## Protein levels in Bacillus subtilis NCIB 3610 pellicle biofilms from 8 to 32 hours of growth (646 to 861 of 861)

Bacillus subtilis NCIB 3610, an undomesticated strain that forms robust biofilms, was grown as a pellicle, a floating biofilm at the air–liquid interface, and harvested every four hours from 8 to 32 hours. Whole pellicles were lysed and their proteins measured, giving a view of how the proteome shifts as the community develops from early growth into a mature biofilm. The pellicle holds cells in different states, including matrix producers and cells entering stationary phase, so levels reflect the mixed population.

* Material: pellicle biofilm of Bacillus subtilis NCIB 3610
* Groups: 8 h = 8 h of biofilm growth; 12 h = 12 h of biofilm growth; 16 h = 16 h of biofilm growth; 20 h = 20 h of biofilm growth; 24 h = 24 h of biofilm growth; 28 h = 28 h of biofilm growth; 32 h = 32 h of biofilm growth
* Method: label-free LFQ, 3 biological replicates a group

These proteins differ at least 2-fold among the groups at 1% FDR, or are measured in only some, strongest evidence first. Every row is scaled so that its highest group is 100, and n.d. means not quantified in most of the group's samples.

| Gene | Protein | 8 h | 12 h | 16 h | 20 h | 24 h | 28 h | 32 h |
| --- | --- | --- | --- | --- | --- | --- | --- | --- |
| glpX | Fructose-1,6-bisphosphatase class 2 | 40 | 56 | 91 | 95 | 100 | 75 | 81 |
| yvqK | Corrinoid adenosyltransferase | 100 | 100 | 84 | 45 | 47 | 68 | 40 |
| ydjF | Phage shock protein A homolog | 52 | 38 | 77 | 90 | 97 | 100 | 83 |
| ywrO | General stress protein 14 | 46 | 61 | 69 | 86 | 86 | 95 | 100 |
| yqjL | Uncharacterized protein YqjL | 99 | 83 | 100 | 75 | 65 | 29 | 65 |
| mtnU | 2-oxoglutaramate amidase | 41 | 64 | 77 | 100 | 96 | 79 | 83 |
| dinG | 3'-5' exonuclease DinG | 89 | 100 | 74 | 59 | 56 | 54 | 49 |
| sigM | ECF RNA polymerase sigma factor SigM | 100 | 51 | 46 | 31 | 42 | 33 | 37 |
| yjbL | UPF0738 protein YjbL | 100 | 79 | 72 | 59 | 51 | 42 | 39 |
| paiB | Protease synthase and sporulation protein PAI 2 | 35 | 39 | 40 | 48 | 45 | 69 | 100 |
| brxC | Monothiol bacilliredoxin BrxC | 100 | 33 | 52 | 57 | 58 | 68 | 71 |
| yfjR | Uncharacterized oxidoreductase YfjR | 47 | 71 | 85 | 96 | 99 | 80 | 100 |
| tyrA | Prephenate dehydrogenase | 79 | 100 | 88 | 68 | 58 | 51 | 46 |
| icd | Isocitrate dehydrogenase [NADP] | 36 | 90 | 100 | 87 | 78 | 92 | 73 |
| yhfF | Uncharacterized protein YhfF | 47 | 53 | 78 | 92 | 95 | 92 | 100 |
| oppA | Oligopeptide-binding protein OppA | 39 | 65 | 73 | 86 | 96 | 79 | 100 |
| yyaB | Uncharacterized protein YyaB | 46 | 31 | 55 | 63 | 82 | 72 | 100 |
| ytlQ | Uncharacterized protein YtlQ | 100 | 88 | 76 | 64 | 58 | 60 | 44 |
| ykaA | UPF0111 protein YkaA | 100 | 64 | 62 | 57 | 52 | 43 | 51 |
| ylbC | Uncharacterized membrane protein YlbC | 100 | 71 | 55 | 51 | 46 | 46 | 49 |
| rapK | Regulatory protein RapK | 35 | 89 | 100 | 89 | 74 | 77 | 94 |
| efeB | Deferrochelatase | 72 | 100 | 57 | 45 | 40 | 32 | 34 |
| fadB | Probable enoyl-CoA hydratase | 31 | 38 | 40 | 48 | 58 | 51 | 100 |
| epsM | UDP-N-acetylbacillosamine N-acetyltransferase | n.d. | 82 | 100 | 92 | 44 | 64 | 27 |
| ytnA | Uncharacterized amino acid permease YtnA | 100 | 68 | 58 | 51 | 59 | 45 | 38 |
| menF | Isochorismate synthase MenF | 91 | 100 | 57 | 48 | 39 | 35 | 37 |
| mrnC | Mini-ribonuclease 3 | 100 | 55 | 50 | 55 | 60 | 49 | 38 |
| murC | UDP-N-acetylmuramate--L-alanine ligase | 100 | 93 | 76 | 64 | 51 | 46 | 50 |
| yoaZ | Uncharacterized protease YoaZ | 30 | 37 | 58 | 73 | 82 | 82 | 100 |
| rnhB | Ribonuclease HII | 100 | 81 | 60 | 58 | 49 | 46 | 49 |
| rsgA | Small ribosomal subunit biogenesis GTPase RsgA | 100 | 90 | 57 | 38 | 38 | 43 | 46 |
| rapB | Response regulator aspartate phosphatase B | 55 | 43 | 73 | 91 | 100 | 77 | 76 |
| acpS | Holo-[acyl-carrier-protein] synthase | 34 | 35 | 55 | 73 | 100 | 82 | 98 |
| bfmBB | Lipoamide acyltransferase component of branched-chain alpha-keto acid dehydrogenase complex | 53 | 52 | 50 | 66 | 76 | 96 | 100 |
| ywgA | Uncharacterized protein YwgA | 89 | 100 | 82 | 69 | 64 | 47 | 39 |
| thiI | Probable tRNA sulfurtransferase | 100 | 82 | 68 | 51 | 42 | 52 | 45 |
| purQ | Phosphoribosylformylglycinamidine synthase subunit PurQ | 66 | 70 | 100 | 93 | 65 | 52 | 29 |
| murF | UDP-N-acetylmuramoyl-tripeptide--D-alanyl-D-alanine ligase | 45 | 50 | 70 | 92 | 96 | 85 | 100 |
| tcyJ | L-cystine-binding protein TcyJ | 100 | 94 | 63 | 72 | 52 | 59 | 32 |
| ydgE | Uncharacterized N-acetyltransferase YdgE | 29 | 78 | 100 | 88 | 73 | 91 | 51 |
| spo0F | Sporulation initiation phosphotransferase F | 49 | 61 | 95 | 100 | 100 | 91 | 99 |
| yitT | UPF0750 membrane protein YitT | 100 | 57 | 33 | 32 | 44 | 30 | 29 |
| yyaT | Uncharacterized protein YyaT | 56 | 29 | 38 | 65 | 100 | 83 | 91 |
| uvrB | UvrABC system protein B | 56 | 47 | 59 | 79 | 86 | 100 | 89 |
| parE | DNA topoisomerase 4 subunit B | 100 | 93 | 67 | 57 | 53 | 50 | 50 |
| hxlA | 3-hexulose-6-phosphate synthase | 79 | 100 | 50 | 32 | 26 | 46 | 56 |
| racE | Glutamate racemase 1 | 100 | 95 | 50 | 38 | 30 | 30 | 29 |
| kinB | Sporulation kinase B | 51 | 81 | 100 | 59 | 47 | 63 | 45 |
| lysA | Diaminopimelate decarboxylase | 89 | 100 | 71 | 61 | 50 | 55 | 44 |
| ydhI | Uncharacterized protein YdhI | 41 | 39 | 79 | 96 | 100 | 76 | 97 |
| bceR | Sensory transduction protein BceR | 46 | 59 | 90 | 93 | 100 | 88 | 90 |
| yczG | Uncharacterized HTH-type transcriptional regulator YczG | 67 | 33 | 27 | 100 | 75 | 77 | 60 |
| yfhL | Uncharacterized protein YfhL | 42 | 43 | 67 | 85 | 83 | 91 | 100 |
| yybN | Uncharacterized protein YybN | 31 | 55 | 54 | 64 | 100 | 74 | 62 |
| ilvA | L-threonine dehydratase biosynthetic IlvA | 76 | 100 | 64 | 52 | 45 | 40 | 43 |
| skfH | Thioredoxin-like protein SkfH | 31 | 36 | 47 | 58 | 67 | 100 | 74 |
| yukE | Protein YukE | 100 | 38 | 32 | 33 | 41 | 43 | 36 |
| pyrR | Bifunctional protein PyrR | 35 | 32 | 64 | 81 | 100 | 55 | 70 |
| ycsG | Uncharacterized membrane protein YcsG | 48 | 100 | 66 | 44 | 54 | 27 | 31 |
| lytE | Probable peptidoglycan endopeptidase LytE | 100 | 81 | 57 | 53 | 49 | 44 | 43 |
| ydfG | Uncharacterized protein YdfG | 45 | 67 | 81 | 100 | 100 | 85 | 85 |
| sufD | Iron-sulfur cluster assembly protein SufD | 50 | 56 | 52 | 79 | 79 | 100 | 88 |
| deoD | Purine nucleoside phosphorylase DeoD-type | 100 | 92 | 82 | 72 | 63 | 58 | 50 |
| ydiP | Type II methyltransferase M2.BsuMI | 67 | 100 | 46 | 33 | 29 | 32 | 38 |
| folB | Dihydroneopterin aldolase | 37 | 40 | 59 | 79 | 100 | 65 | 90 |
| yvbT | Uncharacterized protein YvbT | 43 | 77 | 89 | 100 | 97 | 76 | 79 |
| ygxA | Uncharacterized protein YgxA | 100 | 59 | 55 | 44 | 48 | 62 | 60 |
| acpP | Acyl carrier protein | 100 | 67 | 35 | 40 | 39 | 48 | 38 |
| tmcAL | tRNA(Met) cytidine acetate ligase | 33 | 41 | 68 | 86 | 100 | 72 | 79 |
| ywqC | Probable capsular polysaccharide biosynthesis protein YwqC | 71 | 100 | 75 | 46 | 43 | 57 | 46 |
| cggR | Central glycolytic genes regulator | 100 | 66 | 56 | 54 | 50 | 40 | 35 |
| valS | Valine--tRNA ligase | 88 | 100 | 69 | 50 | 43 | 50 | 53 |
| ylmA | Uncharacterized ABC transporter ATP-binding protein YlmA | 81 | 100 | 77 | 63 | 51 | 51 | 46 |
| aadK | Aminoglycoside 6-adenylyltransferase | 47 | 65 | 91 | 87 | 86 | 92 | 100 |
| sftA | DNA translocase SftA | 100 | 93 | 71 | 54 | 42 | 36 | 34 |
| thrZ | Threonine--tRNA ligase 2 | 33 | 46 | 51 | 55 | 51 | 65 | 100 |
| fliG | Flagellar motor switch protein FliG | 100 | 46 | 49 | 42 | 46 | 31 | 35 |
| ycgL | Uncharacterized protein YcgL | 82 | 100 | 70 | 58 | 43 | 40 | 36 |
| ytbE | Uncharacterized oxidoreductase YtbE | 100 | 86 | 51 | 50 | 42 | 43 | 36 |
| fliF | Flagellar M-ring protein | 100 | 53 | 53 | 38 | 43 | 30 | 37 |
| nupG | Purine nucleoside transport protein NupG | 100 | 55 | 49 | 30 | 48 | 45 | 30 |
| mecA | Adapter protein MecA 1 | 98 | 100 | 98 | 69 | 59 | 53 | 47 |
| bsaA | Glutathione peroxidase homolog BsaA | 43 | 62 | 81 | 100 | 88 | 76 | 84 |
| licT | Transcription antiterminator LicT | 49 | 45 | 61 | 87 | 100 | 89 | 89 |
| accB | Biotin carboxyl carrier protein of acetyl-CoA carboxylase | 100 | 100 | 80 | 52 | 64 | 45 | 42 |
| chdC | Coproheme decarboxylase | 60 | 45 | 53 | 62 | 76 | 100 | 87 |
| yvrP | Putative efflux system protein YvrP | 42 | 88 | 96 | 100 | 100 | 89 | 85 |
| trhO | tRNA uridine(34) hydroxylase | 91 | 100 | 57 | 42 | 34 | 65 | 77 |
| yhcB | Uncharacterized protein YhcB | 43 | 49 | 100 | 97 | 87 | 51 | 61 |
| dbpA | ATP-dependent RNA helicase DbpA | 100 | 88 | 68 | 44 | 46 | 58 | 47 |
| purL | Phosphoribosylformylglycinamidine synthase subunit PurL | 58 | 64 | 91 | 100 | 71 | 46 | 32 |
| comN | Post-transcriptional regulator ComN | 76 | 46 | 81 | 100 | 99 | 95 | 90 |
| nin | DNA-entry nuclease inhibitor | 100 | 47 | 54 | 52 | 47 | 44 | 36 |
| cgoX | Coproporphyrinogen III oxidase | 81 | 50 | 47 | 49 | 59 | 100 | 90 |
| clpE | ATP-dependent Clp protease ATP-binding subunit ClpE | 47 | 86 | 95 | 86 | 100 | 85 | 88 |
| yusV | Probable siderophore transport system ATP-binding protein YusV | 34 | 94 | 100 | 76 | 77 | 72 | 55 |
| cca | CCA-adding enzyme | 100 | 95 | 62 | 54 | 47 | 43 | 50 |
| nupN | ABC transporter guanosine-binding protein NupN | 36 | 48 | 45 | 54 | 69 | 85 | 100 |
| galM | Aldose 1-epimerase | 47 | 78 | 77 | 81 | 78 | 95 | 100 |
| yhbJ | Putative efflux system component YhbJ | 40 | 52 | 99 | 100 | 86 | 48 | 47 |
| trpB | Tryptophan synthase beta chain | 100 | 86 | 52 | 56 | 47 | 57 | 53 |
| yitH | Uncharacterized N-acetyltransferase YitH | 39 | 49 | 81 | 95 | 100 | 68 | 62 |
| spoVG | Putative septation protein SpoVG | 34 | 61 | 66 | 96 | 71 | 100 | 100 |
| hutU | Urocanate hydratase | 45 | 42 | 50 | 71 | 64 | 72 | 100 |
| pyrB | Aspartate carbamoyltransferase catalytic subunit | 90 | 100 | 74 | 63 | 48 | 38 | 32 |
| asnB | Asparagine synthetase [glutamine-hydrolyzing] 1 | 80 | 100 | 63 | 51 | 38 | 33 | 34 |
| htrB | Serine protease Do-like HtrB | 47 | 54 | 80 | 96 | 100 | 79 | 92 |
| lipL | Octanoyl-[GcvH]:protein N-octanoyltransferase | 100 | 84 | 60 | 50 | 53 | 50 | 46 |
| cssS | Sensor histidine kinase CssS | 38 | 43 | 59 | 92 | 100 | 73 | 84 |
| fliM | Flagellar motor switch protein FliM | 100 | 41 | 42 | 32 | 35 | 33 | 34 |
| resC | Cytochrome c biogenesis protein ResC | 48 | 41 | 47 | 47 | 60 | 82 | 100 |
| ywqG | Uncharacterized protein YwqG | 45 | 92 | 90 | 93 | 87 | 100 | 78 |
| ywqD | Tyrosine-protein kinase YwqD | 69 | 100 | 72 | 52 | 46 | 37 | 38 |
| sdaAB | Probable L-serine dehydratase, beta chain | 100 | 75 | 53 | 50 | 48 | 60 | 56 |
| RBAM_015500 | Putative regulatory protein RBAM_015500 | 44 | 43 | 60 | 77 | 96 | 92 | 100 |
| mprF | Phosphatidylglycerol lysyltransferase | 100 | 72 | 45 | 39 | 40 | 49 | 41 |
| yisX | Uncharacterized protein YisX | 100 | 85 | 73 | 72 | 73 | 34 | 56 |
| yokF | SPbeta prophage-derived endonuclease YokF | 100 | 94 | 76 | 65 | 58 | 52 | 45 |
| adk | Adenylate kinase | 100 | 82 | 53 | 54 | 49 | 63 | 55 |
| ydfB | Uncharacterized N-acetyltransferase YdfB | 35 | 75 | 99 | 70 | 66 | 100 | 70 |
| cssR | Transcriptional regulatory protein CssR | 50 | 36 | 49 | 76 | 78 | 64 | 100 |
| ypcP | 5'-3' exonuclease | 100 | 98 | 67 | 57 | 49 | 59 | 55 |
| yqeY | Uncharacterized protein YqeY | 50 | 34 | 50 | 83 | 100 | 80 | 70 |
| luxS | S-ribosylhomocysteine lyase | 44 | 50 | 77 | 95 | 100 | 82 | 94 |
| rplJ | Large ribosomal subunit protein uL10 | 100 | 85 | 66 | 58 | 54 | 54 | 50 |
| rpmD | Large ribosomal subunit protein uL30 | 100 | 39 | 33 | 59 | 43 | 86 | 76 |
| dnaC | Replicative DNA helicase DnaC | 100 | 94 | 89 | 64 | 59 | 33 | 48 |
| wprA | Cell wall-associated protease | 100 | 87 | 53 | 36 | 46 | 37 | 53 |
| leuA | 2-isopropylmalate synthase | 67 | 96 | 100 | 63 | 51 | 46 | 39 |
| mtnW | 2,3-diketo-5-methylthiopentyl-1-phosphate enolase | 42 | 46 | 66 | 95 | 100 | 73 | 87 |
| ywqA | Putative ATP-dependent helicase/translocase YwqA | 90 | 100 | 59 | 43 | 43 | 55 | 62 |
| gcvT | Aminomethyltransferase | 72 | 86 | 44 | 49 | 63 | 98 | 100 |
| yuxL | Uncharacterized peptidase YuxL | 41 | 74 | 86 | 74 | 78 | 100 | 75 |
| rsbV | Anti-sigma-B factor antagonist | 100 | 48 | 49 | 54 | 50 | 53 | 55 |
| ilvK | Branched-chain-amino-acid aminotransferase 2 | 100 | 77 | 58 | 52 | 41 | 45 | 49 |
| yfkN | Trifunctional nucleotide phosphoesterase protein YfkN | 67 | 93 | 54 | 39 | 51 | 61 | 100 |
| yhcH | Uncharacterized ABC transporter ATP-binding protein YhcH | 89 | 100 | 67 | 50 | 43 | 51 | 53 |
| sigF | RNA polymerase sigma-F factor | 34 | 75 | 100 | 75 | 61 | 87 | 59 |
| putC | 1-pyrroline-5-carboxylate dehydrogenase 2 | 40 | 43 | 40 | 45 | 57 | 68 | 100 |
| nupO | Guanosine import ATP-binding protein NupO | 37 | 46 | 47 | 53 | 66 | 89 | 100 |
| ywlG | UPF0340 protein YwlG | 44 | 36 | 61 | 77 | 100 | 61 | 73 |
| alr2 | Alanine racemase 2 | 100 | 100 | 57 | 40 | 80 | 51 | 51 |
| pksD | Polyketide biosynthesis acyltransferase homolog PksD | 41 | 100 | 86 | 80 | 78 | 64 | 67 |
| yfmP | HTH-type transcriptional regulator YfmP | 38 | 39 | 50 | 55 | 60 | 69 | 100 |
| cpfC | Coproporphyrin III ferrochelatase | 100 | 64 | 52 | 49 | 57 | 80 | 97 |
| ilvD | Dihydroxy-acid dehydratase | 86 | 100 | 68 | 61 | 63 | 47 | 49 |
| yitS | DegV domain-containing protein YitS | 52 | 48 | 68 | 88 | 97 | 88 | 100 |
| gcvPB | Probable glycine dehydrogenase (decarboxylating) subunit 2 | 54 | 62 | 39 | 38 | 47 | 69 | 100 |
| phoP | Alkaline phosphatase synthesis transcriptional regulatory protein PhoP | 68 | 48 | 56 | 60 | 73 | 96 | 100 |
| mscL | Large-conductance mechanosensitive channel | 93 | 100 | 95 | 46 | 55 | 47 | 49 |
| yphF | Uncharacterized protein YphF | 43 | 56 | 66 | 84 | 87 | 92 | 100 |
| ycdA | Uncharacterized lipoprotein YcdA | 78 | 100 | 63 | 54 | 49 | 55 | 53 |
| msrB | Peptide methionine sulfoxide reductase MsrB | 47 | 42 | 71 | 89 | 100 | 67 | 79 |
| yqjN | Uncharacterized protein YqjN | 39 | 74 | 98 | 98 | 100 | 90 | 93 |
| hpr | DNA-binding transcriptional repressor ScoC | 100 | 64 | 71 | 42 | 50 | 40 | 53 |
| tagD | Glycerol-3-phosphate cytidylyltransferase | 100 | 61 | 55 | 59 | 44 | 42 | 40 |
| yueB | ESX secretion system protein YueB | 98 | 100 | 60 | 49 | 42 | 54 | 62 |
| qoxB | Quinol oxidase subunit 1 | 69 | 54 | 47 | 53 | 67 | 97 | 100 |
| yfjD | Uncharacterized lipoprotein YfjD | 100 | 91 | 49 | 42 | 45 | 72 | 62 |
| yttA | Uncharacterized membrane protein YttA | 50 | 75 | 79 | 100 | 83 | 45 | 44 |
| rsfS | Ribosomal silencing factor RsfS | 100 | 67 | 66 | 64 | 57 | 63 | 49 |
| yugH | Putative aminotransferase YugH | 86 | 100 | 72 | 61 | 52 | 57 | 46 |
| opcR | HTH-type transcriptional repressor OpcR | 48 | 57 | 78 | 89 | 86 | 100 | 95 |
| ytzB | Uncharacterized protein YtzB | 60 | 46 | 38 | 48 | 53 | 100 | 69 |
| yvrN | Uncharacterized ABC transporter permease YvrN | 39 | 90 | 86 | 83 | 75 | 96 | 100 |
| fabHB | Beta-ketoacyl-[acyl-carrier-protein] synthase III 2 | 100 | 95 | 55 | 47 | 46 | 50 | 47 |
| yqkD | Uncharacterized protein YqkD | 42 | 55 | 58 | 84 | 76 | 100 | 94 |
| yjqA | Uncharacterized protein YjqA | 81 | 100 | 69 | 43 | 43 | 47 | 47 |
| pksB | Probable polyketide biosynthesis zinc-dependent hydrolase PksB | 44 | 78 | 100 | 84 | 76 | 64 | 55 |
| yoaD | Putative 2-hydroxyacid dehydrogenase YoaD | 100 | 76 | 74 | 77 | 69 | 52 | 44 |
| acpK | Polyketide biosynthesis acyl-carrier-protein AcpK | 51 | 42 | 67 | 71 | 100 | 79 | 79 |
| ypmS | Uncharacterized protein YpmS | 100 | 94 | 62 | 59 | 56 | 63 | 47 |
| yodB | HTH-type transcriptional regulator YodB | 47 | 50 | 86 | 100 | 97 | 99 | 79 |
| yuxN | Uncharacterized HTH-type transcriptional regulator YuxN | 45 | 46 | 65 | 100 | 90 | 65 | 85 |
| pksC | Polyketide biosynthesis malonyl CoA-acyl carrier protein transacylase PksC | 46 | 82 | 100 | 88 | 78 | 63 | 84 |
| resE | Sensor histidine kinase ResE | 100 | 81 | 56 | 51 | 50 | 75 | 73 |
| yncE | Uncharacterized protein YncE | 100 | 86 | 51 | 53 | 50 | 41 | 62 |
| ydbP | Thioredoxin-like protein YdbP | 79 | 44 | 68 | 92 | 85 | 100 | 88 |
| mccA | O-acetylserine dependent cystathionine beta-synthase | 44 | 46 | 60 | 91 | 100 | 87 | 90 |
| yrbC | Probable transcriptional regulatory protein YrbC | 100 | 59 | 49 | 49 | 58 | 47 | 63 |
| yitK | Nucleotide-binding protein BSU11020 | 54 | 49 | 59 | 78 | 100 | 87 | 86 |
| rimI | Putative [ribosomal protein bS18]-alanine N-acetyltransferase | 95 | 98 | 100 | 91 | 86 | 64 | 41 |
| ydiO | Type II methyltransferase M1.BsuMI | 78 | 100 | 64 | 52 | 47 | 56 | 46 |
| mdh | Malate dehydrogenase | 42 | 95 | 91 | 89 | 81 | 100 | 99 |
| yvrO | Uncharacterized ABC transporter ATP-binding protein YvrO | 42 | 84 | 86 | 80 | 79 | 100 | 88 |
| moaE | Molybdopterin synthase catalytic subunit | 100 | 81 | 76 | 72 | 64 | 50 | 61 |
| yojK | Uncharacterized UDP-glucosyltransferase YojK | 48 | 100 | 90 | 78 | 65 | 63 | 60 |
| yutJ | NADH dehydrogenase-like protein YutJ | 100 | 89 | 60 | 52 | 47 | 55 | 62 |
| ilvB | Acetolactate synthase large subunit | 56 | 93 | 100 | 68 | 53 | 42 | 47 |
| opuE | Osmoregulated proline transporter OpuE | 70 | 41 | n.d. | n.d. | n.d. | 100 | 95 |
| ypeP | Uncharacterized protein YpeP | 51 | 50 | 66 | 79 | 90 | 74 | 100 |
| bioW | 6-carboxyhexanoate--CoA ligase | 61 | 100 | 90 | 84 | 70 | 53 | 48 |
| truA | tRNA pseudouridine synthase A | 100 | 94 | 86 | 65 | 64 | 51 | 50 |
| sigI | RNA polymerase sigma factor SigI | 53 | 45 | 72 | 100 | 97 | 91 | 95 |
| yxeQ | Uncharacterized protein YxeQ | 96 | 100 | 78 | 71 | 65 | 48 | 50 |
| pdxS | Pyridoxal 5'-phosphate synthase subunit PdxS | 46 | 57 | 75 | 90 | 100 | 64 | 69 |
| yjhA | Uncharacterized lipoprotein YjhA | 100 | 94 | 57 | 45 | 43 | 58 | 57 |
| yflK | Uncharacterized protein YflK | 100 | 83 | 49 | 47 | 44 | 49 | 47 |
| rghR | HTH-type transcriptional repressor RghR | 58 | 49 | 59 | 72 | 100 | 88 | 88 |
| yqzD | Uncharacterized protein YqzD | 100 | 82 | 61 | 55 | 64 | 46 | 65 |
| htpX | Protease HtpX homolog | 85 | 71 | 55 | 44 | 57 | 84 | 100 |
| ylxM | UPF0122 protein YlxM | 72 | 45 | 73 | 90 | 100 | 85 | 89 |
| ytcJ | Putative amidohydrolase YtcJ | 49 | 63 | 75 | 93 | 100 | 84 | 77 |
| yokG | SPbeta prophage-derived pesticidal crystal protein-like YokG | 47 | 94 | 100 | 68 | 67 | 92 | 70 |
| ydjH | UPF0603 protein YdjH | 81 | 87 | 84 | 55 | 47 | 100 | 49 |
| ywqF | UDP-glucose 6-dehydrogenase YwqF | 45 | 54 | 81 | 84 | 94 | 68 | 100 |
| purU | Formyltetrahydrofolate deformylase | 100 | 90 | 72 | 75 | 80 | 51 | 48 |
| yvcN | Uncharacterized acetyltransferase YvcN | 50 | 54 | 66 | 74 | 76 | 82 | 100 |
| ipi | Intracellular proteinase inhibitor | 59 | 46 | 52 | 62 | 66 | 92 | 100 |
| yjdH | Uncharacterized protein YjdH | n.d. | n.d. | 84 | n.d. | 100 | 48 | 78 |
| mreC | Cell shape-determining protein MreC | 100 | 89 | 82 | 64 | 73 | 51 | 50 |
| glmS | Glutamine--fructose-6-phosphate aminotransferase [isomerizing] | 99 | 98 | 60 | 49 | 58 | 77 | 100 |
| yuxK | Uncharacterized protein YuxK | 100 | 63 | 61 | 74 | 79 | 65 | 49 |
| hepS | Heptaprenyl diphosphate synthase component 1 | 100 | 94 | 73 | 60 | 49 | 54 | 50 |
| yurT | Uncharacterized protein YurT | 50 | 54 | 64 | 74 | 82 | 97 | 100 |
| yqeM | Putative methyltransferase YqeM | 99 | 100 | 63 | 52 | 50 | 63 | 52 |